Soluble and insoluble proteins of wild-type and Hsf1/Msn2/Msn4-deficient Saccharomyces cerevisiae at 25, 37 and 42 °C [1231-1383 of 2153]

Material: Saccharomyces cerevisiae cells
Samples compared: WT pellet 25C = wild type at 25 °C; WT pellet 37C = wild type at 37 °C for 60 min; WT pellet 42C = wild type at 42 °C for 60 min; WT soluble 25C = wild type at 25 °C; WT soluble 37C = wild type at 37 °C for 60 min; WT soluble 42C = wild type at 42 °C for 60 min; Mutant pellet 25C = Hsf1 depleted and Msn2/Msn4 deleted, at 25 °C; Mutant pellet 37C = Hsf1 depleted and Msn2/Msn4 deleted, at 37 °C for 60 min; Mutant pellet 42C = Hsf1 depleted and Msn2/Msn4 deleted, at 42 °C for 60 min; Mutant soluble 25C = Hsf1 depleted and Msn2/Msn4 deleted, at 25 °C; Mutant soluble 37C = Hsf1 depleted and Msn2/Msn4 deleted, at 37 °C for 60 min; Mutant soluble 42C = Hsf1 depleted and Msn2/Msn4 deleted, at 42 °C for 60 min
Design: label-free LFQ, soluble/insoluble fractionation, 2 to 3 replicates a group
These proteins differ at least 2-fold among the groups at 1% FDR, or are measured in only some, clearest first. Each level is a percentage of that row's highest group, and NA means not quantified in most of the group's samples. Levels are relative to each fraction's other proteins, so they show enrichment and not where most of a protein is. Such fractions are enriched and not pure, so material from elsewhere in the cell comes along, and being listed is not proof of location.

symbol,accession,protein,WT pellet 25C,WT pellet 37C,WT pellet 42C,WT soluble 25C,WT soluble 37C,WT soluble 42C,Mutant pellet 25C,Mutant pellet 37C,Mutant pellet 42C,Mutant soluble 25C,Mutant soluble 37C,Mutant soluble 42C
GLN4,P13188,Glutamine--tRNA ligase,57,34,56,94,83,94,52,46,66,88,90,100
PAL1,Q05518,Protein PAL1,70,100,31,52,53,71,74,59,22,63,73,79
CIA1,Q05583,Cytosolic iron-sulfur protein assembly protein 1,NA,18,32,76,89,94,17,53,50,100,68,95
RPF1,P38805,Ribosome production factor 1,80,35,48,43,25,23,100,45,48,39,24,28
PAN1,P32521,Actin cytoskeleton-regulatory complex protein PAN1,33,64,37,66,56,65,33,33,26,74,100,82
POF1,P25576,Nicotinamide mononucleotide adenylyltransferase,NA,NA,NA,49,100,69,NA,15,NA,48,57,74
CSL4,P53859,Exosome complex component CSL4,34,30,37,99,96,93,34,30,46,100,92,92
RCL1,Q08096,rRNA processing protein RCL1,100,77,78,39,28,57,76,71,91,43,28,24
STF2,P16965,ATPase-stabilizing factor 15 kDa protein,NA,14,7,NA,47,100,NA,NA,NA,NA,13,NA
SGT1,Q08446,Protein SGT1,29,22,30,41,96,64,30,28,41,49,100,87
AAC1,P04710,"ADP,ATP carrier protein 1",100,50,49,NA,NA,NA,69,41,40,NA,NA,NA
YFH7,P43591,ATP-dependent kinase YFH7,NA,17,NA,42,65,63,29,9,NA,60,100,61
NUP85,P46673,Nucleoporin NUP85,100,64,75,31,27,26,77,82,73,27,17,22
SPT15,P13393,TATA-box-binding protein,76,47,92,41,33,23,53,72,100,75,39,18
BNA4,P38169,Kynurenine 3-monooxygenase,100,76,70,NA,15,NA,58,53,62,NA,NA,NA
SMC3,P47037,Structural maintenance of chromosomes protein 3,67,56,55,37,22,31,75,88,100,40,30,34
RPS4B/RPS4A,P0CX36,Small ribosomal subunit protein eS4B,85,100,50,35,26,49,88,51,39,34,36,37
TMA17,Q12513,Translation machinery-associated protein 17,7,6,12,7,19,100,12,11,5,14,45,8
SNU13,P39990,13 kDa ribonucleoprotein-associated protein,79,47,36,100,93,87,67,32,36,72,83,83
HTS1,P07263,"Histidine--tRNA ligase, mitochondrial",42,31,39,69,81,80,37,34,47,74,73,100
NMD3,P38861,60S ribosomal export protein NMD3,96,98,66,46,36,41,100,70,58,42,31,33
SLM4,P38247,Protein SLM4,61,55,87,36,27,80,64,85,100,38,35,19
END3,P39013,Actin cytoskeleton-regulatory complex protein END3,30,59,34,92,69,86,25,35,17,100,97,90
CMP2,P14747,Serine/threonine-protein phosphatase 2B catalytic subunit A2,37,17,54,61,60,44,38,100,85,60,63,65
PEP12,P32854,Syntaxin PEP12,81,100,69,NA,NA,NA,76,79,82,NA,14,23
VSB1,P53273,Vacuolar basic amino acid transporter VSB1,82,100,53,16,26,NA,86,75,36,21,27,NA
PPA2,P28239,"Inorganic pyrophosphatase, mitochondrial",27,NA,14,42,52,43,7,28,NA,100,44,73
SWH1,P35845,Oxysterol-binding protein homolog 1,73,62,83,34,36,15,75,89,100,30,20,NA
CKI1,P20485,Choline kinase,22,24,70,64,94,38,27,91,84,100,74,NA
RPS17B/RPS17A,P14127,Small ribosomal subunit protein eS17B,64,100,33,47,33,52,82,51,27,39,37,56
PTC3,P34221,Protein phosphatase 2C homolog 3,46,NA,26,78,89,80,19,56,48,100,82,89
ACP1,P32463,"Acyl carrier protein, mitochondrial",26,34,20,32,65,55,30,7,19,44,77,100
VTC3,Q02725,Vacuolar transporter chaperone 3 complex subunit 3,77,100,57,14,NA,NA,69,89,48,NA,NA,NA
NOC3,Q07896,Nucleolar complex-associated protein 3,100,83,80,50,47,31,99,62,87,46,41,27
NBA1,Q08229,Protein NBA1,37,26,23,62,50,79,35,37,53,91,100,91
PHO13,P19881,4-nitrophenylphosphatase,17,18,18,67,71,80,22,39,28,87,69,100
TAF1,P46677,Transcription initiation factor TFIID subunit 1,71,36,55,35,15,17,86,43,19,25,20,100
RPS13,P05756,Small ribosomal subunit protein uS15,87,100,46,39,27,47,82,46,39,37,26,44
LAT1,P12695,"Dihydrolipoyllysine-residue acetyltransferase component of pyruvate dehydrogenase complex, mitochondrial",79,100,53,44,55,47,67,49,35,33,41,39
ILV6,P25605,"Acetolactate synthase small subunit, mitochondrial",40,33,37,73,100,81,31,36,39,78,68,97
ATP11,P32453,"Protein ATP11, mitochondrial",22,23,31,76,66,66,30,23,32,92,74,100
YKL091C,P33324,CRAL-TRIO domain-containing protein YKL091C,7,45,92,31,100,45,6,20,NA,15,14,19
SER33,P40510,D-3-phosphoglycerate dehydrogenase 2,51,26,61,87,84,81,41,71,84,78,100,93
RPS1A,P33442,Small ribosomal subunit protein eS1A,100,100,61,45,36,50,100,63,45,35,35,52
RPL25,P04456,Large ribosomal subunit protein uL23,72,97,46,29,25,36,100,52,39,31,28,37
YHR045W,P38775,Putative uncharacterized protein YHR045W,73,100,91,24,20,26,87,84,72,34,38,43
HEM4,P06174,Uroporphyrinogen-III synthase,NA,NA,23,63,100,26,NA,12,12,82,57,NA
PPT1,P53043,Serine/threonine-protein phosphatase T,21,17,34,100,73,50,30,26,37,80,67,28
URE2,P23202,Transcriptional regulator URE2,26,19,36,98,89,83,26,49,45,100,67,100
YCR087C-A,P37263,UPF0743 protein YCR087C-A,100,85,83,45,33,32,91,60,42,44,54,34
CHO2,P05374,Phosphatidylethanolamine N-methyltransferase,54,100,34,NA,NA,NA,75,65,34,NA,NA,NA
LEU4,P06208,2-isopropylmalate synthase,35,35,55,79,73,81,42,37,50,100,86,93
ERG12,P07277,Mevalonate kinase,39,21,43,68,77,72,48,58,52,84,71,100
PIC2,P40035,Mitochondrial phosphate carrier protein 2,74,100,61,16,19,33,24,28,9,27,17,30
MCM2,P29469,DNA replication licensing factor MCM2,39,16,79,57,46,22,30,45,100,58,45,17
GGA1,Q06336,ADP-ribosylation factor-binding protein GGA1,NA,12,47,27,100,30,NA,58,53,37,38,NA
RET1,P22276,DNA-directed RNA polymerase III subunit RPC2,85,76,100,45,35,37,89,78,89,43,23,29
NOP13,P53883,Nucleolar protein 13,100,80,56,33,28,35,98,47,45,35,38,27
DDR48,P18899,Stress protein DDR48,NA,NA,NA,16,73,100,NA,NA,NA,10,59,47
UTP11,P34247,U3 small nucleolar RNA-associated protein 11,100,91,74,17,13,44,95,63,25,35,16,25
FRS1,P15624,Phenylalanine--tRNA ligase beta subunit,55,33,55,100,92,95,55,62,74,93,92,99
KTI12,P34253,Protein KTI12,53,20,33,77,60,75,29,24,39,100,100,46
SRC1,Q03707,Inner nuclear membrane protein SRC1,100,38,63,13,12,20,94,47,29,17,23,39
VMA5,P31412,V-type proton ATPase subunit C,28,27,41,73,80,67,27,34,42,77,100,96
TMA64,Q04600,Translation machinery-associated protein 64,66,88,63,34,33,32,71,100,62,32,40,NA
IDP3/IDP2,P53982,Isocitrate dehydrogenase [NADP],NA,NA,NA,12,14,12,NA,NA,100,12,12,5
RPN7,Q06103,26S proteasome regulatory subunit RPN7,86,77,97,42,42,45,84,80,100,37,42,38
MET12,P46151,Methylenetetrahydrofolate reductase 1,28,14,70,100,77,26,18,31,35,92,50,66
PRK1,P40494,Actin-regulating kinase PRK1,32,100,27,12,10,9,25,21,10,10,9,14
TY2A-C/TY2A-DR3/TY2A-GR2/…,P25383,Transposon Ty2-C Gag polyprotein,18,44,21,NA,13,NA,30,100,42,NA,NA,NA
GCN1,P33892,eIF-2-alpha kinase activator GCN1,81,79,94,40,44,30,84,80,100,40,45,31
NAT5,Q08689,N-alpha-acetyltransferase NAT5,14,41,19,50,70,100,39,32,40,89,89,81
CCT8,P47079,T-complex protein 1 subunit theta,89,59,100,56,40,50,75,65,83,44,37,38
HIS6,P40545,1-(5-phosphoribosyl)-5-[(5-phosphoribosylamino)methylideneamino] imidazole-4-carboxamide isomerase,8,NA,NA,56,39,45,14,9,22,100,27,7
YRB1,P41920,Ran-specific GTPase-activating protein 1,25,23,16,33,93,100,25,17,14,40,42,50
RQC2,Q12532,Ribosome quality control complex subunit 2,95,100,55,38,40,28,78,78,67,37,32,36
MRPL24,P36525,Large ribosomal subunit protein bL28m,88,98,52,32,29,32,100,68,48,37,25,29
DAS2,Q12084,Putative uridine kinase DAS2,35,21,54,100,64,46,18,36,51,91,54,36
PST1,Q12355,Cell wall mannoprotein PST1,8,51,22,32,100,17,10,35,13,26,34,21
YDL012C,Q12489,Lipid-anchored protein YDL012C,40,16,14,NA,48,NA,45,23,NA,64,38,100
APL1,P27351,AP-2 complex subunit beta,28,28,49,NA,NA,NA,41,91,100,14,NA,NA
AIM9,P40053,"Altered inheritance of mitochondria protein 9, mitochondrial",39,42,42,98,79,100,37,22,47,68,75,85
MRPL3,P36516,Large ribosomal subunit protein mL44,99,100,89,43,27,43,95,90,71,58,40,40
RPS26B/RPS26A,P39939,Small ribosomal subunit protein eS26B,96,100,98,36,25,47,98,71,57,39,40,54
RSM28,Q03430,Small ribosomal subunit protein mS46,78,73,50,53,25,30,93,85,100,42,31,22
HHF1,P02309,Histone H4,100,63,61,34,30,42,93,55,53,26,36,39
YPL067C,Q02754,Uncharacterized protein YPL067C,NA,NA,NA,64,75,62,NA,16,18,78,100,61
BRE5,P53741,UBP3-associated protein BRE5,92,93,68,33,39,42,100,76,76,33,51,27
EFM4,P40516,Protein-lysine N-methyltransferase EFM4,32,NA,69,100,62,39,NA,22,69,94,56,18
LSC2,P53312,"Succinate--CoA ligase [ADP-forming] subunit beta, mitochondrial",28,38,28,56,62,61,47,94,91,78,100,98
RBG2,P53295,Ribosome-interacting GTPase 2,74,44,100,73,55,33,57,60,98,61,51,28
NHP6B,P11633,Non-histone chromosomal protein 6B,55,77,26,48,47,91,70,32,19,61,100,86
NIP7,Q08962,60S ribosome subunit biogenesis protein NIP7,100,86,68,47,49,54,95,58,53,51,40,23
BCH1,Q05029,Protein BCH1,25,24,28,93,80,100,30,69,65,100,90,97
RCO1,Q04779,Transcriptional regulatory protein RCO1,100,83,95,NA,9,NA,58,98,NA,68,NA,NA
PNS1,Q12412,Protein PNS1,47,100,50,NA,NA,NA,21,NA,NA,NA,NA,NA
RPT3,P33298,26S proteasome regulatory subunit 6B homolog,65,47,74,33,39,35,55,100,80,31,30,32
POL5,P39985,rDNA transcriptional regulator POL5,77,65,100,26,25,19,92,67,52,27,22,20
IDH2,P28241,"Isocitrate dehydrogenase [NAD] subunit 2, mitochondrial",40,40,51,73,100,73,30,45,50,74,69,77
STH1,P32597,Nuclear protein STH1/NPS1,93,92,63,53,56,26,100,89,71,64,60,47
MNR2,P35724,Manganese resistance protein MNR2,59,91,47,NA,9,NA,100,75,56,NA,26,NA
NBP35,P52920,Cytosolic Fe-S cluster assembly factor NBP35,NA,NA,32,100,100,21,23,53,97,70,49,14
PBA1,Q05778,Proteasome chaperone 1,30,33,42,69,100,68,25,86,45,83,85,72
MCM7,P38132,DNA replication licensing factor MCM7,52,15,100,83,67,41,45,62,84,92,61,24
RPL32,P38061,Large ribosomal subunit protein eL32,88,91,44,29,18,44,100,48,44,34,34,43
CPR7,P47103,Peptidyl-prolyl cis-trans isomerase CYP7,14,32,45,65,55,88,12,7,40,100,95,63
YML6,P51998,Large ribosomal subunit protein uL4m,90,100,82,53,36,40,99,93,91,50,41,45
ARX1,Q03862,Probable metalloprotease ARX1,100,76,54,48,35,54,100,49,37,45,34,39
NMA1,Q06178,Nicotinamide/nicotinic acid mononucleotide adenylyltransferase 1,26,NA,NA,80,54,58,31,54,19,82,44,100
PFK2,P16862,ATP-dependent 6-phosphofructokinase subunit beta,63,52,67,31,45,52,53,100,75,37,44,45
NPC2,Q12408,Phosphatidylglycerol/phosphatidylinositol transfer protein,NA,NA,NA,15,43,60,NA,NA,NA,28,31,100
POB3,Q04636,FACT complex subunit POB3,45,23,37,71,94,84,23,43,71,98,100,94
OM14,P38325,Mitochondrial outer membrane protein OM14,39,100,64,NA,15,NA,44,28,25,NA,NA,NA
RPS10A/RPS10B,Q08745,Small ribosomal subunit protein eS10A,98,100,71,29,35,45,77,61,77,32,22,33
PRS4,P38063,Ribose-phosphate pyrophosphokinase 4,36,24,34,86,81,91,31,37,37,83,79,100
MRPS5,P33759,Small ribosomal subunit protein uS5m,88,86,74,35,15,34,100,82,84,38,25,43
BRX1,Q08235,Ribosome biogenesis protein BRX1,100,76,52,34,24,40,92,48,38,34,32,29
RPL10,P41805,Large ribosomal subunit protein uL16,99,100,70,33,24,50,89,63,60,39,41,49
SIP5,P40210,Protein SIP5,52,69,100,24,35,NA,59,70,84,22,33,NA
VPS74,Q06385,Vacuolar protein sorting-associated protein 74,46,44,80,38,15,16,35,100,81,43,22,14
PRM8/PRM9,P53174,Pheromone-regulated membrane protein 8,45,100,72,NA,NA,NA,42,41,17,NA,NA,NA
SPC42,P36094,Spindle pole body component SPC42,100,NA,36,NA,15,NA,60,57,57,15,NA,NA
DPS1,P04802,"Aspartate--tRNA ligase, cytoplasmic",55,37,54,84,85,95,56,64,73,86,99,100
CIR1,P42940,Probable electron transfer flavoprotein subunit beta,31,34,34,58,73,77,35,38,59,79,99,100
CPS1,P27614,Carboxypeptidase S,50,64,29,59,64,75,62,37,47,66,100,87
BNA6,P43619,Nicotinate-nucleotide pyrophosphorylase [carboxylating],29,13,47,74,100,62,18,67,20,82,65,75
UIP4,Q08926,ULP1-interacting protein 4,22,34,34,55,38,86,14,8,16,63,100,66
RPL36B,O14455,Large ribosomal subunit protein eL36B,57,100,42,32,25,48,100,55,33,36,32,39
VBA4,Q04602,Vacuolar basic amino acid transporter 4,88,90,51,NA,NA,NA,100,63,36,NA,NA,NA
AIP1,P46680,Actin-interacting protein 1,31,38,36,67,100,87,32,83,41,67,90,87
NAR1,P23503,Cytosolic Fe-S cluster assembly factor NAR1,28,18,24,78,56,84,41,NA,38,92,76,100
GLC8,P41818,Protein GLC8,62,15,NA,63,68,100,65,11,NA,50,94,96
MRPL7,P36519,Large ribosomal subunit protein uL5m,77,64,60,51,38,37,100,66,78,43,13,44
GEA2,P39993,ARF guanine-nucleotide exchange factor 2,100,33,54,29,34,21,50,48,69,29,14,23
RPL33A,P05744,Large ribosomal subunit protein eL33A,80,100,50,51,30,69,97,67,38,48,43,59
AST1,P35183,Protein AST1,59,70,59,NA,100,NA,86,41,51,15,38,NA
YER152C,P10356,Uncharacterized protein YER152C,NA,NA,17,58,61,55,NA,40,NA,79,55,100
RPL13A,Q12690,Large ribosomal subunit protein eL13A,59,100,48,17,29,27,78,55,41,17,29,44
TNA1,P53322,High-affinity nicotinic acid transporter,100,85,NA,NA,NA,NA,72,11,NA,NA,NA,NA
NMA2,P53204,Nicotinamide/nicotinic acid mononucleotide adenylyltransferase 2,22,NA,NA,79,56,74,25,44,NA,78,58,100
BEM1,P29366,Bud emergence protein 1,64,53,100,NA,25,NA,65,76,98,29,NA,NA
NAB6,Q03735,RNA-binding protein NAB6,49,59,67,37,17,NA,35,100,68,14,NA,NA
CYC1,P00044,Cytochrome c isoform 1,69,50,30,93,58,71,99,33,28,100,87,95
RPS19B/RPS19A,P07281,Small ribosomal subunit protein eS19B,59,100,30,65,45,70,78,52,26,63,54,90
PWP1,P21304,Periodic tryptophan protein 1,97,72,47,41,31,49,100,33,44,37,39,43
TRM7,P38238,tRNA (cytidine(32)/guanosine(34)-2'-O)-methyltransferase,34,34,36,100,83,85,49,24,28,100,70,94
SWC4,P53201,SWR1-complex protein 4,24,38,49,17,21,11,33,100,38,17,23,NA
PRE1,P22141,Proteasome subunit beta type-4,39,26,40,56,71,100,25,45,48,76,91,87
MCR1,P36060,NADH-cytochrome b5 reductase 2,72,67,89,57,84,100,64,36,33,65,62,79
CCT3,P39077,T-complex protein 1 subunit gamma,100,64,90,57,47,52,86,78,94,48,42,40
ISN1,Q99312,IMP-specific 5'-nucleotidase 1,16,NA,24,70,100,80,15,57,28,73,48,70
MAM33,P40513,Mitochondrial acidic protein MAM33,30,31,32,71,77,73,31,42,46,88,70,100
COG5,P53951,Conserved oligomeric Golgi complex subunit 5,NA,46,49,NA,13,NA,38,100,53,13,NA,NA